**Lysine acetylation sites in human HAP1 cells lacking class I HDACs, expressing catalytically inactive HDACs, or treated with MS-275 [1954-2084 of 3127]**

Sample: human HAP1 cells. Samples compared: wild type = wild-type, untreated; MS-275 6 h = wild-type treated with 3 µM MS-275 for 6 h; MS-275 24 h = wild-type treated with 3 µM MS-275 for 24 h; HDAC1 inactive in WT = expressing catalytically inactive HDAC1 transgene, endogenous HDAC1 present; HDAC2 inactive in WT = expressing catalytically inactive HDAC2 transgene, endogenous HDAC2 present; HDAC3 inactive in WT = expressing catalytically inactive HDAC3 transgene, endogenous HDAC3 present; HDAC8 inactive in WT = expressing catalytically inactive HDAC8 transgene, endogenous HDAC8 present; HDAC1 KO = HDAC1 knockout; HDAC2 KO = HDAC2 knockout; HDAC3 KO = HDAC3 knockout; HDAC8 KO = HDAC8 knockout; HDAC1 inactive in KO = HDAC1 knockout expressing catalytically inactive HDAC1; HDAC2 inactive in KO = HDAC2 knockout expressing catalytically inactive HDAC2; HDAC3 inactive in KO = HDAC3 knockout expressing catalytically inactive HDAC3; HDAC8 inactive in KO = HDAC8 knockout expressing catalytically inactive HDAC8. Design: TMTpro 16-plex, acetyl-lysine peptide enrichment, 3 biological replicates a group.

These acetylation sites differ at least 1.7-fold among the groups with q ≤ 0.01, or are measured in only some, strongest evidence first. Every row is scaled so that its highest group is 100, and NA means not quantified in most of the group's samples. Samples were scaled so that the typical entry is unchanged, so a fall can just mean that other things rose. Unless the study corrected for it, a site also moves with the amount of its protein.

Symbol	Site	Accession	Protein name	wild type	MS-275 6 h	MS-275 24 h	HDAC1 inactive in WT	HDAC2 inactive in WT	HDAC3 inactive in WT	HDAC8 inactive in WT	HDAC1 KO	HDAC2 KO	HDAC3 KO	HDAC8 KO	HDAC1 inactive in KO	HDAC2 inactive in KO	HDAC3 inactive in KO	HDAC8 inactive in KO
SMN1	K45	Q16637	Survival motor neuron protein	72	66	60	64	63	89	64	69	57	97	64	61	77	100	80
FNBP1	K378	Q96RU3	Formin-binding protein 1	68	64	64	67	67	79	62	59	46	100	61	51	61	99	67
KDM2A	K1029	Q9Y2K7	Lysine-specific demethylase 2A	64	60	59	69	61	84	61	59	50	84	59	63	76	100	66
U2AF2	K462	P26368	Splicing factor U2AF 65 kDa subunit	71	71	57	68	65	89	78	76	77	100	71	81	68	99	76
PRPF40A	K385	O75400	Pre-mRNA-processing factor 40 homolog A	59	53	52	50	48	79	47	63	55	95	61	58	74	100	77
CTTN	K161	Q14247	Src substrate cortactin	80	72	71	66	68	97	69	66	53	100	63	61	76	96	81
GSTO1	K110	P78417	Glutathione S-transferase omega-1	89	87	71	100	79	52	84	69	88	50	67	90	65	52	72
CPVL	K412	Q9H3G5	Probable serine carboxypeptidase CPVL	66	67	69	76	78	54	88	71	100	54	73	85	85	58	74
BAZ1A	K1277	Q9NRL2	Bromodomain adjacent to zinc finger domain protein 1A	77	70	92	84	71	83	70	59	42	44	63	79	100	52	76
JPT2	K142	Q9H910	Jupiter microtubule associated homolog 2	92	81	69	76	70	100	61	57	48	96	54	52	80	100	81
PAK4	K31	O96013	Serine/threonine-protein kinase PAK 4	53	47	45	56	74	97	100	88	77	66	72	49	45	52	79
TRIM25	K508	Q14258	E3 ubiquitin/ISG15 ligase TRIM25	85	78	86	78	82	63	100	74	82	56	76	79	65	61	65
CASP8AP2	K1427	Q9UKL3	CASP8-associated protein 2	65	64	48	65	57	100	55	65	44	82	56	59	94	95	64
HNRNPL	K411	P14866	Heterogeneous nuclear ribonucleoprotein L	55	61	54	67	63	75	71	77	82	100	74	76	75	98	73
HSPA1A	K500	P0DMV8	Heat shock 70 kDa protein 1A	91	72	83	100	92	78	82	64	66	46	58	81	93	56	71
KMT5B	K20	Q4FZB7	Histone-lysine N-methyltransferase KMT5B	77	49	38	89	93	71	99	53	68	52	84	91	100	60	90
ACAA2	K13	P42765	3-ketoacyl-CoA thiolase, mitochondrial	86	91	95	100	88	74	86	73	93	56	74	97	96	72	69
MKLN1	K319	Q9UL63	Muskelin	82	80	91	81	78	67	100	81	79	47	90	70	61	55	74
MYH10	K1394	P35580	Myosin-10	59	56	54	56	59	55	64	58	63	100	82	53	56	85	63
TALDO1	K225	P37837	Transaldolase	84	84	78	82	77	70	81	85	100	68	75	70	67	51	64
AIFM1	K606	O95831	Apoptosis-inducing factor 1, mitochondrial	74	79	74	71	79	58	88	82	100	58	84	87	60	55	70
CMTR1	K123	Q8N1G2	Cap-specific mRNA (nucleoside-2'-O-)-methyltransferase 1	68	81	91	100	77	82	58	53	46	68	50	63	86	85	71
GTPBP4	K36	Q9BZE4	GTP-binding protein 4	64	61	69	58	61	77	74	71	68	100	69	58	65	93	70
CECR2	K1475	Q9BXF3	Chromatin remodeling regulator CECR2	50	53	56	64	68	85	65	54	45	97	59	70	64	100	70
ATP5ME	K55	P56385	ATP synthase F(0) complex subunit e, mitochondrial	77	83	76	66	65	52	81	82	100	55	69	78	66	47	70
KDM3B	K300	Q7LBC6	Lysine-specific demethylase 3B	61	79	64	87	77	76	50	45	48	78	44	76	100	83	59
RBBP6	K1199	Q7Z6E9	E3 ubiquitin-protein ligase RBBP6	60	57	66	62	60	92	60	56	52	93	59	59	71	100	69
FTSJ3	K214	Q8IY81	pre-rRNA 2'-O-ribose RNA methyltransferase FTSJ3	64	72	68	55	63	71	66	92	81	100	84	64	55	100	76
ACOX1	K542	Q15067	Peroxisomal acyl-coenzyme A oxidase 1	79	81	76	77	83	78	95	88	100	54	93	82	81	67	93
CYBC1	K87	Q9BQA9	Cytochrome b-245 chaperone 1	74	76	71	67	69	52	91	80	100	53	73	80	67	57	69
MACROH2A1	K134	O75367	Core histone macro-H2A.1	63	60	100	84	83	76	67	56	59	58	54	74	76	67	65
ABHD10	K69	Q9NUJ1	Palmitoyl-protein thioesterase ABHD10, mitochondrial	71	76	93	73	78	64	100	70	82	64	69	73	75	77	57
SUMO1	K16	P63165	Small ubiquitin-related modifier 1	68	60	64	70	67	85	61	51	48	77	56	93	76	100	78
DNTTIP2	K746	Q5QJE6	Deoxynucleotidyltransferase terminal-interacting protein 2	69	61	53	66	60	91	59	58	47	83	57	61	69	100	66
KIF5B	K685	P33176	Kinesin-1 heavy chain	88	94	85	78	77	69	81	86	100	56	75	76	79	58	77
CS	K215	O75390	Citrate synthase, mitochondrial	95	98	81	82	77	63	96	85	100	58	100	99	81	54	74
HEATR1	K795	Q9H583	HEAT repeat-containing protein 1	71	79	67	61	61	85	70	92	88	100	81	66	54	91	74
NCOR2	K1959	Q9Y618	Nuclear receptor corepressor 2	56	52	63	64	58	81	50	43	45	55	51	61	67	100	63
MEN1	K502	O00255	Menin	64	85	100	90	77	96	57	58	56	84	58	75	100	96	84
NPAT	K429	Q14207	Protein NPAT	85	61	42	57	64	79	71	81	52	84	73	69	100	88	54
DHTKD1	K69	Q96HY7	2-oxoadipate dehydrogenase complex component E1	74	82	75	83	77	58	85	81	95	54	75	100	75	52	64
EEF1A2	K244	Q05639	Elongation factor 1-alpha 2	100	98	96	95	85	84	91	96	93	87	82	73	74	72	49
PDIA3	K94	P30101	Protein disulfide-isomerase A3	57	58	57	63	74	70	66	68	73	100	75	81	79	91	87
LUZP1	K95	Q86V48	Leucine zipper protein 1	61	70	75	60	57	75	66	75	65	100	84	79	63	94	77
ARNT	K58	P27540	Aryl hydrocarbon receptor nuclear translocator	77	72	79	86	90	100	70	56	59	62	40	95	88	72	68
ARID1A	K1662	O14497	AT-rich interactive domain-containing protein 1A	68	57	51	69	64	83	64	64	49	100	69	68	65	97	71
BPHL	K217	Q86WA6	Serine hydrolase BPHL	71	73	91	85	75	57	75	72	94	54	73	100	82	60	59
PITX1	K85	P78337	Pituitary homeobox 1	86	80	58	89	100	96	68	57	62	60	57	75	85	53	78
EP300	K1180	Q09472	Histone acetyltransferase p300	67	50	39	71	70	78	46	47	38	79	49	67	93	100	65
DDX21	K137	Q9NR30	Nucleolar RNA helicase 2	79	65	57	53	55	89	59	67	52	86	71	61	70	100	80
PBK	K65	Q96KB5	Lymphokine-activated killer T-cell-originated protein kinase	71	74	96	84	92	78	68	60	64	57	71	100	93	70	71
LMNA	K260	P02545	Prelamin-A/C	90	95	89	70	68	67	86	86	80	54	100	88	62	61	89
PSMA3	K57	P25788	Proteasome subunit alpha type-3	66	59	70	76	65	100	53	47	43	70	49	57	78	77	71
CDK5RAP3	K166	Q96JB5	CDK5 regulatory subunit-associated protein 3	73	84	83	88	83	58	73	84	100	60	81	82	82	57	75
HNRNPAB	K125	Q99729	Heterogeneous nuclear ribonucleoprotein A/B	68	69	62	57	65	67	72	80	82	100	67	66	57	92	70
HNRNPU	K688	Q00839	Heterogeneous nuclear ribonucleoprotein U	76	80	100	70	61	81	62	63	53	54	45	56	58	66	69
USP9X	K548	Q93008	Ubiquitin carboxyl-terminal hydrolase 9X	62	62	69	59	59	70	79	71	67	100	69	54	58	84	61
MRPL14	K62	Q6P1L8	Large ribosomal subunit protein uL14m	65	68	75	57	86	64	83	93	79	86	95	100	87	80	90
RNASEH2B	K247	Q5TBB1	Ribonuclease H2 subunit B	76	88	92	94	83	72	63	59	57	55	49	72	100	65	69
CERS6	K125	Q6ZMG9	Ceramide synthase 6	70	78	100	67	79	76	89	83	88	65	67	71	74	55	66
GLO1	K151	Q04760	Lactoylglutathione lyase	81	82	100	77	66	47	72	66	73	55	56	66	65	47	56
ANP32E	K254	Q9BTT0	Acidic leucine-rich nuclear phosphoprotein 32 family member E	88	76	44	96	84	59	55	53	52	47	50	75	100	50	68
NPAT	K242	Q14207	Protein NPAT	78	58	43	54	72	90	74	77	56	87	81	67	100	98	56
AKR1A1	K141	P14550	Aldo-keto reductase family 1 member A1	72	70	98	83	72	60	100	65	80	63	57	73	57	54	55
SPTAN1	K662	Q13813	Spectrin alpha chain, non-erythrocytic 1	76	85	81	72	70	63	87	84	100	55	76	84	70	53	71
MRPL30	K109	Q8TCC3	Large ribosomal subunit protein uL30m	65	63	58	56	91	57	81	85	81	66	100	89	74	63	79
MORC3	K231	Q14149	MORC family CW-type zinc finger protein 3	66	71	93	81	82	82	62	49	46	60	50	70	100	65	62
PRPF38B	K521	Q5VTL8	Pre-mRNA-splicing factor 38B	66	60	58	56	69	80	58	63	61	85	50	68	79	100	68
SHTN1	K599	A0MZ66	Shootin-1	65	58	67	70	81	70	72	48	50	78	53	75	90	100	56
BCAR2	K1074	Q05GC8	Transcriptional-regulating factor 1	83	72	61	100	92	77	64	59	42	60	71	90	90	74	73
VTA1	K277	Q9NP79	Vacuolar protein sorting-associated protein VTA1 homolog	96	100	99	98	85	67	90	86	100	58	77	85	85	60	79
TXNRD1	K186	Q16881	Thioredoxin reductase 1, cytoplasmic	69	71	100	69	59	67	63	63	62	51	63	55	64	57	53
PPA2	K155	Q9H2U2	Inorganic pyrophosphatase 2, mitochondrial	56	76	62	72	77	53	79	75	100	61	66	85	70	59	51
BRF1	K590	Q92994	Transcription factor IIIB 90 kDa subunit	77	56	52	87	86	49	64	46	52	38	52	81	100	45	60
ASNS	K232	P08243	Asparagine synthetase [glutamine-hydrolyzing]	67	71	74	68	64	100	61	58	53	97	64	48	56	79	61
DDX46	K903	Q7L014	Probable ATP-dependent RNA helicase DDX46	80	69	54	66	68	81	68	69	70	96	74	67	79	100	80
PRDX1	K136	Q06830	Peroxiredoxin-1	74	78	81	70	67	70	76	75	80	100	78	63	57	81	64
MPP1	K371	Q00013	55 kDa erythrocyte membrane protein	74	75	79	74	76	65	64	95	100	57	74	81	73	54	77
ETFA	K203	P13804	Electron transfer flavoprotein subunit alpha, mitochondrial	74	76	69	71	75	54	74	76	100	57	81	79	66	60	58
PRDX2	K196	P32119	Peroxiredoxin-2	87	83	100	94	87	75	95	71	85	57	73	83	69	60	80
NAV3	K1068	Q8IVL0	Neuron navigator 3	86	78	61	83	61	93	73	96	57	54	71	64	50	65	100
MSN	K568	P26038	Moesin	86	84	82	57	63	70	69	100	83	66	82	63	46	57	66
SAFB2	K616	Q14151	Scaffold attachment factor B2	62	60	79	71	70	87	52	48	51	94	53	72	81	100	72
MTREX	K43	P42285	Exosome RNA helicase MTR4	66	79	79	78	67	88	50	54	48	85	50	71	100	95	72
UIMC1	K382	Q96RL1	BRCA1-A complex subunit RAP80	72	56	48	62	66	74	62	61	55	88	63	64	81	100	71
DTYMK	K51	P23919	Thymidylate kinase	88	80	74	100	93	72	70	69	68	52	69	69	89	55	71
PARP1	K105	P09874	Poly [ADP-ribose] polymerase 1	72	82	100	82	76	83	58	52	52	67	52	85	94	79	67
CAPZA1	K19	P52907	F-actin-capping protein subunit alpha-1	93	82	82	93	100	88	71	79	66	50	79	78	92	59	91
HDGFL2	K560	Q7Z4V5	Hepatoma-derived growth factor-related protein 2	68	70	99	91	83	93	63	56	49	75	54	87	100	93	78
FYTTD1	K268	Q96QD9	UAP56-interacting factor	70	67	91	72	78	70	79	73	100	85	72	77	72	89	55
TCEB3	K464	A0A024RAC6	Transcription elongation factor B polypeptide 3	45	47	100	57	47	55	45	37	32	47	43	52	46	54	53
CANX	K458	P27824	Calnexin	56	59	62	58	58	61	71	76	77	100	76	64	61	85	66
PDXK	K253	O00764	Pyridoxal kinase	80	79	100	94	77	56	81	65	69	53	63	78	78	60	61
WFS1	K768	O76024	Wolframin	61	67	67	65	76	57	77	83	100	59	78	84	79	57	59
LMX1B	K243	O60663	LIM homeobox transcription factor 1-beta	36	42	100	63	44	49	45	33	33	48	38	41	61	54	42
DENND4A	K1235	Q7Z401	C-myc promoter-binding protein	82	81	100	73	86	67	76	72	85	58	80	85	87	62	53
CHAF1A	K674	Q13111	Chromatin assembly factor 1 subunit A	65	58	60	59	69	100	64	70	52	100	69	68	75	99	83
USP9X	K424	Q93008	Ubiquitin carboxyl-terminal hydrolase 9X	67	69	78	63	64	80	76	74	74	100	63	69	54	79	57
UNK	K295	Q9C0B0	RING finger protein unkempt homolog	69	72	61	85	91	59	91	72	100	56	69	86	77	53	63
RPS8	K128	P62241	Small ribosomal subunit protein eS8	78	67	67	60	62	79	63	61	49	83	63	51	61	100	67
PLEC	K2452	Q15149	Plectin	85	100	87	75	71	74	100	73	81	85	96	88	56	74	63
ETV3	K388	P41162	ETS translocation variant 3	73	79	86	66	64	100	60	46	47	84	45	48	63	87	62
NUCB1	K421	Q02818	Nucleobindin-1	71	78	68	61	63	54	71	83	100	53	70	71	60	54	67
RBM14	K149	Q96PK6	RNA-binding protein 14	58	51	58	64	59	84	56	52	48	85	54	61	69	100	64
RRP12	K186	Q5JTH9	RRP12-like protein	73	72	82	64	66	71	62	80	65	99	80	62	49	100	70
MTHFD1L	K189	Q6UB35	Monofunctional C1-tetrahydrofolate synthase, mitochondrial	67	60	67	75	62	85	60	57	54	72	60	57	57	100	63
PUM1	K252	Q14671	Pumilio homolog 1	73	68	64	63	59	90	55	58	54	100	54	85	70	92	68
H2AC25	K119	Q7L7L0	Histone H2A type 3	65	67	65	65	64	57	66	91	100	50	70	71	64	45	60
SRFBP1	K423	Q8NEF9	Serum response factor-binding protein 1	60	49	50	58	60	62	50	59	41	74	60	62	80	100	81
DBI	K55	P07108	Acyl-CoA-binding protein	83	72	81	96	100	61	79	48	55	50	51	79	88	58	64
RRBP1	K330	Q9P2E9	Ribosome-binding protein 1	68	68	87	61	66	73	57	65	51	100	63	62	69	98	85
PPAN	K352	Q9NQ55	Suppressor of SWI4 1 homolog	71	67	61	63	59	91	53	61	55	91	62	59	67	100	68
HYOU1	K463	Q9Y4L1	Hypoxia up-regulated protein 1	62	68	74	54	51	53	73	72	75	62	59	56	57	50	100
TPI1	K194	P60174	Triosephosphate isomerase	94	100	89	98	79	65	91	83	99	54	80	80	79	52	76
NME7	K173	Q9Y5B8	Nucleoside diphosphate kinase homolog 7	87	87	83	80	86	64	89	76	88	54	80	89	100	62	74
MEAF6	K69	Q9HAF1	Chromatin modification-related protein MEAF6	67	46	40	80	73	73	67	60	51	63	63	78	100	77	74
UBN1	K474	Q9NPG3	Ubinuclein-1	70	57	39	80	75	71	54	61	51	50	59	75	100	64	86
CDK11B	K672	P21127	Cyclin-dependent kinase 11B	68	64	54	65	68	81	71	68	74	91	70	70	85	100	80
GPX8	K139	Q8TED1	Probable glutathione peroxidase 8	69	74	54	68	66	61	65	95	76	91	100	67	62	86	78
KMT2A	K2958	Q03164	Histone-lysine N-methyltransferase 2A	81	66	46	77	70	91	62	67	56	70	63	74	100	89	92
MCM5	K218	P33992	DNA replication licensing factor MCM5	67	62	58	72	74	73	71	77	78	100	76	77	81	90	79
CBL	K74	P22681	E3 ubiquitin-protein ligase CBL	55	54	60	59	59	48	59	51	51	53	66	52	51	56	100
TFRC	K128	P02786	Transferrin receptor protein 1	87	85	98	65	71	69	88	100	83	66	90	91	72	54	78
GDI1	K309	P31150	Rab GDP dissociation inhibitor alpha	60	66	61	56	60	61	66	92	98	68	100	99	74	60	93
WDHD1	K314	O75717	WD repeat and HMG-box DNA-binding protein 1	66	84	66	71	50	87	58	63	55	84	57	70	100	94	90
RIF1	K1744	Q5UIP0	Telomere-associated protein RIF1	68	66	57	68	72	87	64	72	61	93	69	69	83	100	79
CFDP1	K47	Q9UEE9	Craniofacial development protein 1	45	46	47	65	67	77	49	48	40	83	49	56	100	72	69
KMT2A	K2818	Q03164	Histone-lysine N-methyltransferase 2A	71	55	40	74	72	81	64	61	56	67	67	69	100	73	74
ARID1A	K1124	O14497	AT-rich interactive domain-containing protein 1A	60	75	59	76	69	71	50	46	45	78	50	71	100	85	65
TP53BP1	K217	Q12888	TP53-binding protein 1	64	63	53	72	67	92	62	61	64	85	60	69	100	86	66
CALD1	K631	Q05682	Caldesmon	75	82	71	53	56	86	77	100	72	67	82	67	62	63	81